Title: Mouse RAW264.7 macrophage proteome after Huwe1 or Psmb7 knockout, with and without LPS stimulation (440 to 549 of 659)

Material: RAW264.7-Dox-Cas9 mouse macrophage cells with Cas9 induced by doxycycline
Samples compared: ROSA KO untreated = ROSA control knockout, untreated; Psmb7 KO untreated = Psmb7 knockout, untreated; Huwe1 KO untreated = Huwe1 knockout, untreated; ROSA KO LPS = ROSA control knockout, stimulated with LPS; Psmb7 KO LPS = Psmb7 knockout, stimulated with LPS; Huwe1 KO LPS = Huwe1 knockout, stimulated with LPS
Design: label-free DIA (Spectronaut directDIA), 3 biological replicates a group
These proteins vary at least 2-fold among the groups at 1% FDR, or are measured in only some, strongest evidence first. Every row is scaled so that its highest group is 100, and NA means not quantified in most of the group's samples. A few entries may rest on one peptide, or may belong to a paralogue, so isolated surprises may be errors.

Tnfrsf26 [P83626]: ROSA KO untreated = 36, Psmb7 KO untreated = 34, Huwe1 KO untreated = 43, ROSA KO LPS = 100, Psmb7 KO LPS = 65, Huwe1 KO LPS = 88; Patz1 [Q5NBY9]: ROSA KO untreated = 87, Psmb7 KO untreated = 71, Huwe1 KO untreated = 100, ROSA KO LPS = 46, Psmb7 KO LPS = 36, Huwe1 KO LPS = 66; Isca1 [Q9D924]: ROSA KO untreated = 56, Psmb7 KO untreated = 43, Huwe1 KO untreated = 58, ROSA KO LPS = 100, Psmb7 KO LPS = 74, Huwe1 KO LPS = 94; Itpripl2 [Q3UV16]: ROSA KO untreated = 35, Psmb7 KO untreated = 50, Huwe1 KO untreated = 25, ROSA KO LPS = 100, Psmb7 KO LPS = 88, Huwe1 KO LPS = 71; Sirt5 [Q8K2C6]: ROSA KO untreated = 100, Psmb7 KO untreated = 85, Huwe1 KO untreated = 56, ROSA KO LPS = 46, Psmb7 KO LPS = 38, Huwe1 KO LPS = 35; Pcif1 [P59114]: ROSA KO untreated = 100, Psmb7 KO untreated = 85, Huwe1 KO untreated = 73, ROSA KO LPS = 38, Psmb7 KO LPS = 54, Huwe1 KO LPS = 51; Evi2b [Q8VD58]: ROSA KO untreated = 100, Psmb7 KO untreated = 47, Huwe1 KO untreated = 66, ROSA KO LPS = 92, Psmb7 KO LPS = 40, Huwe1 KO LPS = 59; Atf6b [O35451]: ROSA KO untreated = 71, Psmb7 KO untreated = 85, Huwe1 KO untreated = 47, ROSA KO LPS = 60, Psmb7 KO LPS = 100, Huwe1 KO LPS = 45; Parp3 [Q3ULW8]: ROSA KO untreated = 64, Psmb7 KO untreated = 79, Huwe1 KO untreated = 45, ROSA KO LPS = 99, Psmb7 KO LPS = 100, Huwe1 KO LPS = 86; Aamp [J3QN89]: ROSA KO untreated = 51, Psmb7 KO untreated = 82, Huwe1 KO untreated = 49, ROSA KO LPS = 57, Psmb7 KO LPS = 100, Huwe1 KO LPS = 67; Rsrp1 [Q3UC65]: ROSA KO untreated = 37, Psmb7 KO untreated = 36, Huwe1 KO untreated = 100, ROSA KO LPS = 40, Psmb7 KO LPS = 36, Huwe1 KO LPS = 92; Golt1b [Q9CR60]: ROSA KO untreated = 100, Psmb7 KO untreated = 77, Huwe1 KO untreated = 61, ROSA KO LPS = 34, Psmb7 KO LPS = 35, Huwe1 KO LPS = 46; Mitd1 [Q8VDV8]: ROSA KO untreated = 52, Psmb7 KO untreated = 53, Huwe1 KO untreated = 49, ROSA KO LPS = 80, Psmb7 KO LPS = 84, Huwe1 KO LPS = 100; Znf513 [Q6PD29]: ROSA KO untreated = 52, Psmb7 KO untreated = 69, Huwe1 KO untreated = 51, ROSA KO LPS = 39, Psmb7 KO LPS = 100, Huwe1 KO LPS = 90; Unc13d [B2RUP2]: ROSA KO untreated = 48, Psmb7 KO untreated = 65, Huwe1 KO untreated = 58, ROSA KO LPS = 84, Psmb7 KO LPS = 100, Huwe1 KO LPS = 87; Card19 [Q9D1I2]: ROSA KO untreated = 81, Psmb7 KO untreated = 100, Huwe1 KO untreated = 59, ROSA KO LPS = 63, Psmb7 KO LPS = 80, Huwe1 KO LPS = 46; Cdc45 [Q9Z1X9]: ROSA KO untreated = 100, Psmb7 KO untreated = 81, Huwe1 KO untreated = 81, ROSA KO LPS = 47, Psmb7 KO LPS = 53, Huwe1 KO LPS = 51; Galnt4 [O08832]: ROSA KO untreated = 25, Psmb7 KO untreated = 32, Huwe1 KO untreated = 66, ROSA KO LPS = 100, Psmb7 KO LPS = 78, Huwe1 KO LPS = 97; Esrra/Esrrb [O08580]: ROSA KO untreated = 98, Psmb7 KO untreated = 67, Huwe1 KO untreated = 100, ROSA KO LPS = 38, Psmb7 KO LPS = 34, Huwe1 KO LPS = 59; Sdhaf2 [Q8C6I2]: ROSA KO untreated = 58, Psmb7 KO untreated = 50, Huwe1 KO untreated = 58, ROSA KO LPS = 88, Psmb7 KO LPS = 68, Huwe1 KO LPS = 100; Pol [P10400]: ROSA KO untreated = 100, Psmb7 KO untreated = 78, Huwe1 KO untreated = 66, ROSA KO LPS = 43, Psmb7 KO LPS = 47, Huwe1 KO LPS = 45; Dmac2 [Q9D7K5]: ROSA KO untreated = 100, Psmb7 KO untreated = 89, Huwe1 KO untreated = 84, ROSA KO LPS = 67, Psmb7 KO LPS = 36, Huwe1 KO LPS = 29; Bnip3l [Q9Z2F7]: ROSA KO untreated = 100, Psmb7 KO untreated = 99, Huwe1 KO untreated = 83, ROSA KO LPS = 66, Psmb7 KO LPS = 83, Huwe1 KO LPS = 48; Usp33 [Q8R5K2]: ROSA KO untreated = 28, Psmb7 KO untreated = 80, Huwe1 KO untreated = 34, ROSA KO LPS = 39, Psmb7 KO LPS = 100, Huwe1 KO LPS = 55; Ahsa2 [Q8N9S3]: ROSA KO untreated = 100, Psmb7 KO untreated = 99, Huwe1 KO untreated = 31, ROSA KO LPS = 65, Psmb7 KO LPS = 95, Huwe1 KO LPS = 61; Aebp2 [Q9Z248]: ROSA KO untreated = 69, Psmb7 KO untreated = 57, Huwe1 KO untreated = 100, ROSA KO LPS = 59, Psmb7 KO LPS = 39, Huwe1 KO LPS = 62; Sqor [Q9R112]: ROSA KO untreated = 54, Psmb7 KO untreated = 77, Huwe1 KO untreated = 40, ROSA KO LPS = 67, Psmb7 KO LPS = 100, Huwe1 KO LPS = 25; Ppp1r12b [Q8BG95]: ROSA KO untreated = 57, Psmb7 KO untreated = 100, Huwe1 KO untreated = 48, ROSA KO LPS = 35, Psmb7 KO LPS = 61, Huwe1 KO LPS = 28.
Spire2 [Q8K1S6]: ROSA KO untreated = 42, Psmb7 KO untreated = 68, Huwe1 KO untreated = 59, ROSA KO LPS = 100, Psmb7 KO LPS = 96, Huwe1 KO LPS = 97; Chpf2 [Q3UU43]: ROSA KO untreated = 41, Psmb7 KO untreated = 100, Huwe1 KO untreated = 27, ROSA KO LPS = 28, Psmb7 KO LPS = 55, Huwe1 KO LPS = 30; Pecr [Q99MZ7]: ROSA KO untreated = 100, Psmb7 KO untreated = 77, Huwe1 KO untreated = 61, ROSA KO LPS = 69, Psmb7 KO LPS = 46, Huwe1 KO LPS = 41; Endog [O08600]: ROSA KO untreated = 97, Psmb7 KO untreated = 63, Huwe1 KO untreated = 100, ROSA KO LPS = 65, Psmb7 KO LPS = 43, Huwe1 KO LPS = 69; Nfam1 [Q8R4V1]: ROSA KO untreated = 77, Psmb7 KO untreated = 56, Huwe1 KO untreated = 87, ROSA KO LPS = 80, Psmb7 KO LPS = 47, Huwe1 KO LPS = 100; Mto1 [Q923Z3]: ROSA KO untreated = 99, Psmb7 KO untreated = 72, Huwe1 KO untreated = 100, ROSA KO LPS = 74, Psmb7 KO LPS = 48, Huwe1 KO LPS = 71; Snx10 [Q9CWT3]: ROSA KO untreated = 45, Psmb7 KO untreated = 86, Huwe1 KO untreated = 46, ROSA KO LPS = 59, Psmb7 KO LPS = 100, Huwe1 KO LPS = 55; Pi4k2b [Q8CBQ5]: ROSA KO untreated = 58, Psmb7 KO untreated = 68, Huwe1 KO untreated = 33, ROSA KO LPS = 100, Psmb7 KO LPS = 90, Huwe1 KO LPS = 63; Lrrc8c [Q8R502]: ROSA KO untreated = 100, Psmb7 KO untreated = 90, Huwe1 KO untreated = 77, ROSA KO LPS = 74, Psmb7 KO LPS = 56, Huwe1 KO LPS = 47; Tbc1d4 [Q8BYJ6]: ROSA KO untreated = 100, Psmb7 KO untreated = 95, Huwe1 KO untreated = 82, ROSA KO LPS = 43, Psmb7 KO LPS = 53, Huwe1 KO LPS = 36; Ctc1 [Q5SUQ9]: ROSA KO untreated = 100, Psmb7 KO untreated = 81, Huwe1 KO untreated = 62, ROSA KO LPS = 31, Psmb7 KO LPS = 36, Huwe1 KO LPS = 37; Sh2b2 [Q9JID9]: ROSA KO untreated = 83, Psmb7 KO untreated = 100, Huwe1 KO untreated = 54, ROSA KO LPS = 36, Psmb7 KO LPS = 59, Huwe1 KO LPS = 51; Chchd1 [Q9CQA6]: ROSA KO untreated = 68, Psmb7 KO untreated = 43, Huwe1 KO untreated = 100, ROSA KO LPS = 66, Psmb7 KO LPS = 40, Huwe1 KO LPS = 71; Hps6 [Q8BLY7]: ROSA KO untreated = 100, Psmb7 KO untreated = 83, Huwe1 KO untreated = 53, ROSA KO LPS = 25, Psmb7 KO LPS = 30, Huwe1 KO LPS = 37; Polrmt [Q8BKF1]: ROSA KO untreated = 100, Psmb7 KO untreated = 63, Huwe1 KO untreated = 96, ROSA KO LPS = 83, Psmb7 KO LPS = 33, Huwe1 KO LPS = 72; Oas1a [P11928]: ROSA KO untreated = 45, Psmb7 KO untreated = 47, Huwe1 KO untreated = 31, ROSA KO LPS = 100, Psmb7 KO LPS = 80, Huwe1 KO LPS = 89; Lpin3 [Q99PI4]: ROSA KO untreated = 49, Psmb7 KO untreated = 100, Huwe1 KO untreated = 57, ROSA KO LPS = 42, Psmb7 KO LPS = 84, Huwe1 KO LPS = 39; Glrx2 [Q923X4]: ROSA KO untreated = 100, Psmb7 KO untreated = 78, Huwe1 KO untreated = 73, ROSA KO LPS = 64, Psmb7 KO LPS = 39, Huwe1 KO LPS = 58; Zwilch [Q8R060]: ROSA KO untreated = 100, Psmb7 KO untreated = 69, Huwe1 KO untreated = 78, ROSA KO LPS = 45, Psmb7 KO LPS = 49, Huwe1 KO LPS = 53; Gins4 [Q99LZ3]: ROSA KO untreated = 100, Psmb7 KO untreated = 76, Huwe1 KO untreated = 82, ROSA KO LPS = 43, Psmb7 KO LPS = 54, Huwe1 KO LPS = 49; Olfm1 [O88998]: ROSA KO untreated = 68, Psmb7 KO untreated = 44, Huwe1 KO untreated = 69, ROSA KO LPS = 100, Psmb7 KO LPS = 53, Huwe1 KO LPS = 76; Etv3 [Q8R4Z4]: ROSA KO untreated = 67, Psmb7 KO untreated = 98, Huwe1 KO untreated = 58, ROSA KO LPS = 49, Psmb7 KO LPS = 100, Huwe1 KO LPS = 71; Mrpl13 [Q9D1P0]: ROSA KO untreated = 100, Psmb7 KO untreated = 74, Huwe1 KO untreated = 83, ROSA KO LPS = 63, Psmb7 KO LPS = 46, Huwe1 KO LPS = 60; Rab11fip1 [Q9D620]: ROSA KO untreated = 47, Psmb7 KO untreated = 49, Huwe1 KO untreated = 50, ROSA KO LPS = 98, Psmb7 KO LPS = 100, Huwe1 KO LPS = 98; Pafah2 [Q8VDG7]: ROSA KO untreated = 79, Psmb7 KO untreated = 100, Huwe1 KO untreated = 48, ROSA KO LPS = 62, Psmb7 KO LPS = 84, Huwe1 KO LPS = 52; Usb1 [Q91W78]: ROSA KO untreated = 46, Psmb7 KO untreated = 29, Huwe1 KO untreated = 34, ROSA KO LPS = 88, Psmb7 KO LPS = 45, Huwe1 KO LPS = 100; Nagpa [Q8BJ48]: ROSA KO untreated = 100, Psmb7 KO untreated = 89, Huwe1 KO untreated = 89, ROSA KO LPS = 64, Psmb7 KO LPS = 55, Huwe1 KO LPS = 49; Fcgr2 [P08101]: ROSA KO untreated = 42, Psmb7 KO untreated = 62, Huwe1 KO untreated = 48, ROSA KO LPS = 100, Psmb7 KO LPS = 95, Huwe1 KO LPS = 82.
Kdm3a [Q6PCM1]: ROSA KO untreated = 83, Psmb7 KO untreated = 100, Huwe1 KO untreated = 69, ROSA KO LPS = 55, Psmb7 KO LPS = 74, Huwe1 KO LPS = 37; Scrn2 [Q8VCA8]: ROSA KO untreated = 100, Psmb7 KO untreated = 82, Huwe1 KO untreated = 95, ROSA KO LPS = 32, Psmb7 KO LPS = 64, Huwe1 KO LPS = 47; Pdss1 [Q33DR2]: ROSA KO untreated = 84, Psmb7 KO untreated = 55, Huwe1 KO untreated = 100, ROSA KO LPS = 93, Psmb7 KO LPS = 48, Huwe1 KO LPS = 94; Ankrd46 [Q8BTZ5]: ROSA KO untreated = 62, Psmb7 KO untreated = 100, Huwe1 KO untreated = 62, ROSA KO LPS = 70, Psmb7 KO LPS = 65, Huwe1 KO LPS = 29; Wdtc1 [Q80ZK9]: ROSA KO untreated = 85, Psmb7 KO untreated = 100, Huwe1 KO untreated = 84, ROSA KO LPS = 64, Psmb7 KO LPS = 61, Huwe1 KO LPS = 37; Mapk6 [Q61532]: ROSA KO untreated = 61, Psmb7 KO untreated = 100, Huwe1 KO untreated = 52, ROSA KO LPS = 39, Psmb7 KO LPS = 81, Huwe1 KO LPS = 26; H1-5 [P43276]: ROSA KO untreated = 100, Psmb7 KO untreated = 81, Huwe1 KO untreated = 89, ROSA KO LPS = 45, Psmb7 KO LPS = 37, Huwe1 KO LPS = 45; H1-4 [P43274]: ROSA KO untreated = 98, Psmb7 KO untreated = 80, Huwe1 KO untreated = 100, ROSA KO LPS = 64, Psmb7 KO LPS = 41, Huwe1 KO LPS = 54; Ccnb1 [P24860]: ROSA KO untreated = 100, Psmb7 KO untreated = 89, Huwe1 KO untreated = 78, ROSA KO LPS = 44, Psmb7 KO LPS = 38, Huwe1 KO LPS = 50; Ifitm2 [Q99J93]: ROSA KO untreated = 55, Psmb7 KO untreated = 45, Huwe1 KO untreated = 53, ROSA KO LPS = 100, Psmb7 KO LPS = 58, Huwe1 KO LPS = 93; Cbr3 [Q8K354]: ROSA KO untreated = 78, Psmb7 KO untreated = 100, Huwe1 KO untreated = 67, ROSA KO LPS = 55, Psmb7 KO LPS = 76, Huwe1 KO LPS = 48; Rasal1 [Q9Z268]: ROSA KO untreated = 100, Psmb7 KO untreated = 79, Huwe1 KO untreated = 62, ROSA KO LPS = 46, Psmb7 KO LPS = 46, Huwe1 KO LPS = 45; Rap1b [Q99JI6]: ROSA KO untreated = 45, Psmb7 KO untreated = 55, Huwe1 KO untreated = 54, ROSA KO LPS = 98, Psmb7 KO LPS = 90, Huwe1 KO LPS = 100; Prr14 [Q7TPN9]: ROSA KO untreated = 67, Psmb7 KO untreated = 100, Huwe1 KO untreated = 59, ROSA KO LPS = 35, Psmb7 KO LPS = 62, Huwe1 KO LPS = 60; Mocos [Q14CH1]: ROSA KO untreated = 73, Psmb7 KO untreated = 100, Huwe1 KO untreated = 27, ROSA KO LPS = 62, Psmb7 KO LPS = 83, Huwe1 KO LPS = 36; Slc25a22 [Q9D6M3]: ROSA KO untreated = 51, Psmb7 KO untreated = 47, Huwe1 KO untreated = 49, ROSA KO LPS = 100, Psmb7 KO LPS = 61, Huwe1 KO LPS = 73; Ube2s [Q921J4]: ROSA KO untreated = 78, Psmb7 KO untreated = 100, Huwe1 KO untreated = 73, ROSA KO LPS = 26, Psmb7 KO LPS = 59, Huwe1 KO LPS = 29; Cd47 [Q61735]: ROSA KO untreated = 60, Psmb7 KO untreated = 47, Huwe1 KO untreated = 54, ROSA KO LPS = 100, Psmb7 KO LPS = 61, Huwe1 KO LPS = 78; Impa2 [Q91UZ5]: ROSA KO untreated = 100, Psmb7 KO untreated = 78, Huwe1 KO untreated = 75, ROSA KO LPS = 45, Psmb7 KO LPS = 49, Huwe1 KO LPS = 43; Ifi30 [Q9ESY9]: ROSA KO untreated = 83, Psmb7 KO untreated = 89, Huwe1 KO untreated = 100, ROSA KO LPS = 49, Psmb7 KO LPS = 53, Huwe1 KO LPS = 59; Ncapg2 [Q6DFV1]: ROSA KO untreated = 100, Psmb7 KO untreated = 80, Huwe1 KO untreated = 99, ROSA KO LPS = 50, Psmb7 KO LPS = 48, Huwe1 KO LPS = 51; Mrps16 [Q9CPX7]: ROSA KO untreated = 100, Psmb7 KO untreated = 85, Huwe1 KO untreated = 79, ROSA KO LPS = 66, Psmb7 KO LPS = 45, Huwe1 KO LPS = 58; Mrpl4 [Q9DCU6]: ROSA KO untreated = 100, Psmb7 KO untreated = 49, Huwe1 KO untreated = 74, ROSA KO LPS = 61, Psmb7 KO LPS = 40, Huwe1 KO LPS = 51; Cenpk [Q9ESN5]: ROSA KO untreated = 70, Psmb7 KO untreated = 78, Huwe1 KO untreated = 100, ROSA KO LPS = 39, Psmb7 KO LPS = 35, Huwe1 KO LPS = 32; Xaf1 [Q5NBU8]: ROSA KO untreated = 35, Psmb7 KO untreated = 44, Huwe1 KO untreated = 47, ROSA KO LPS = 92, Psmb7 KO LPS = 87, Huwe1 KO LPS = 100; Samsn1 [P57725]: ROSA KO untreated = 50, Psmb7 KO untreated = 62, Huwe1 KO untreated = 50, ROSA KO LPS = 85, Psmb7 KO LPS = 100, Huwe1 KO LPS = 95; Lsm3 [P62311]: ROSA KO untreated = 97, Psmb7 KO untreated = 80, Huwe1 KO untreated = 100, ROSA KO LPS = 67, Psmb7 KO LPS = 46, Huwe1 KO LPS = 55; Tcp11l1 [Q8BTG3]: ROSA KO untreated = 73, Psmb7 KO untreated = 100, Huwe1 KO untreated = 68, ROSA KO LPS = 47, Psmb7 KO LPS = 65, Huwe1 KO LPS = 45.
Otud5 [Q3U2S4]: ROSA KO untreated = 49, Psmb7 KO untreated = 93, Huwe1 KO untreated = 53, ROSA KO LPS = 45, Psmb7 KO LPS = 100, Huwe1 KO LPS = 63; Ndufaf7 [Q9CWG8]: ROSA KO untreated = 95, Psmb7 KO untreated = 100, Huwe1 KO untreated = 84, ROSA KO LPS = 73, Psmb7 KO LPS = 60, Huwe1 KO LPS = 46; Mef2d [Q63943]: ROSA KO untreated = 100, Psmb7 KO untreated = 92, Huwe1 KO untreated = 92, ROSA KO LPS = 45, Psmb7 KO LPS = 67, Huwe1 KO LPS = 61; Foxred2 [Q3USW5]: ROSA KO untreated = 100, Psmb7 KO untreated = 86, Huwe1 KO untreated = 75, ROSA KO LPS = 70, Psmb7 KO LPS = 37, Huwe1 KO LPS = 57; Hs2st1 [Q8R3H7]: ROSA KO untreated = 100, Psmb7 KO untreated = 77, Huwe1 KO untreated = 75, ROSA KO LPS = 74, Psmb7 KO LPS = 49, Huwe1 KO LPS = 62; Ndel1 [Q9ERR1]: ROSA KO untreated = 45, Psmb7 KO untreated = 92, Huwe1 KO untreated = 32, ROSA KO LPS = 42, Psmb7 KO LPS = 100, Huwe1 KO LPS = 38; E2f3 [O35261]: ROSA KO untreated = 49, Psmb7 KO untreated = 82, Huwe1 KO untreated = 56, ROSA KO LPS = 64, Psmb7 KO LPS = 100, Huwe1 KO LPS = 78; Riox1 [Q9JJF3]: ROSA KO untreated = 100, Psmb7 KO untreated = 70, Huwe1 KO untreated = 91, ROSA KO LPS = 59, Psmb7 KO LPS = 48, Huwe1 KO LPS = 71; Slc30a1 [Q60738]: ROSA KO untreated = 100, Psmb7 KO untreated = 62, Huwe1 KO untreated = 56, ROSA KO LPS = 57, Psmb7 KO LPS = 48, Huwe1 KO LPS = 42; Creg1 [O88668]: ROSA KO untreated = 99, Psmb7 KO untreated = 100, Huwe1 KO untreated = 66, ROSA KO LPS = 63, Psmb7 KO LPS = 69, Huwe1 KO LPS = 49; Nsl1 [Q8K305]: ROSA KO untreated = 100, Psmb7 KO untreated = 85, Huwe1 KO untreated = 93, ROSA KO LPS = 49, Psmb7 KO LPS = 56, Huwe1 KO LPS = 49; Orc6 [Q9WUJ8]: ROSA KO untreated = 68, Psmb7 KO untreated = 84, Huwe1 KO untreated = 100, ROSA KO LPS = 47, Psmb7 KO LPS = 39, Huwe1 KO LPS = 72; Tcf3 [P15806]: ROSA KO untreated = 84, Psmb7 KO untreated = 100, Huwe1 KO untreated = 93, ROSA KO LPS = 57, Psmb7 KO LPS = 69, Huwe1 KO LPS = 42; Zfand2b [Q91X58]: ROSA KO untreated = 100, Psmb7 KO untreated = 86, Huwe1 KO untreated = 90, ROSA KO LPS = 44, Psmb7 KO LPS = 52, Huwe1 KO LPS = 69; F13a1 [Q8BH61]: ROSA KO untreated = 31, Psmb7 KO untreated = 66, Huwe1 KO untreated = 38, ROSA KO LPS = 60, Psmb7 KO LPS = 100, Huwe1 KO LPS = 49; Lpin2 [Q99PI5]: ROSA KO untreated = 32, Psmb7 KO untreated = 75, Huwe1 KO untreated = 38, ROSA KO LPS = 62, Psmb7 KO LPS = 100, Huwe1 KO LPS = 73; Mitf [Q08874]: ROSA KO untreated = 93, Psmb7 KO untreated = 100, Huwe1 KO untreated = 61, ROSA KO LPS = 48, Psmb7 KO LPS = 66, Huwe1 KO LPS = 47; Aff4 [Q9ESC8]: ROSA KO untreated = 45, Psmb7 KO untreated = 97, Huwe1 KO untreated = 66, ROSA KO LPS = 65, Psmb7 KO LPS = 100, Huwe1 KO LPS = 62; Mlx [O08609]: ROSA KO untreated = 40, Psmb7 KO untreated = 70, Huwe1 KO untreated = 62, ROSA KO LPS = 77, Psmb7 KO LPS = 90, Huwe1 KO LPS = 100; Rac2 [Q05144]: ROSA KO untreated = 74, Psmb7 KO untreated = 100, Huwe1 KO untreated = 47, ROSA KO LPS = 44, Psmb7 KO LPS = 79, Huwe1 KO LPS = 39; Dstyk [Q6XUX1]: ROSA KO untreated = 80, Psmb7 KO untreated = 100, Huwe1 KO untreated = 69, ROSA KO LPS = 37, Psmb7 KO LPS = 77, Huwe1 KO LPS = 53; Ndufa12 [Q7TMF3]: ROSA KO untreated = 100, Psmb7 KO untreated = 76, Huwe1 KO untreated = 80, ROSA KO LPS = 57, Psmb7 KO LPS = 55, Huwe1 KO LPS = 45; Kif21b [Q9QXL1]: ROSA KO untreated = 93, Psmb7 KO untreated = 100, Huwe1 KO untreated = 78, ROSA KO LPS = 67, Psmb7 KO LPS = 80, Huwe1 KO LPS = 45; H1-3 [P43277]: ROSA KO untreated = 100, Psmb7 KO untreated = 80, Huwe1 KO untreated = 84, ROSA KO LPS = 53, Psmb7 KO LPS = 48, Huwe1 KO LPS = 54; Cfap36 [Q8C6E0]: ROSA KO untreated = 64, Psmb7 KO untreated = 100, Huwe1 KO untreated = 64, ROSA KO LPS = 44, Psmb7 KO LPS = 82, Huwe1 KO LPS = 57; Cbx2 [P30658]: ROSA KO untreated = 100, Psmb7 KO untreated = 83, Huwe1 KO untreated = 78, ROSA KO LPS = 44, Psmb7 KO LPS = 39, Huwe1 KO LPS = 40.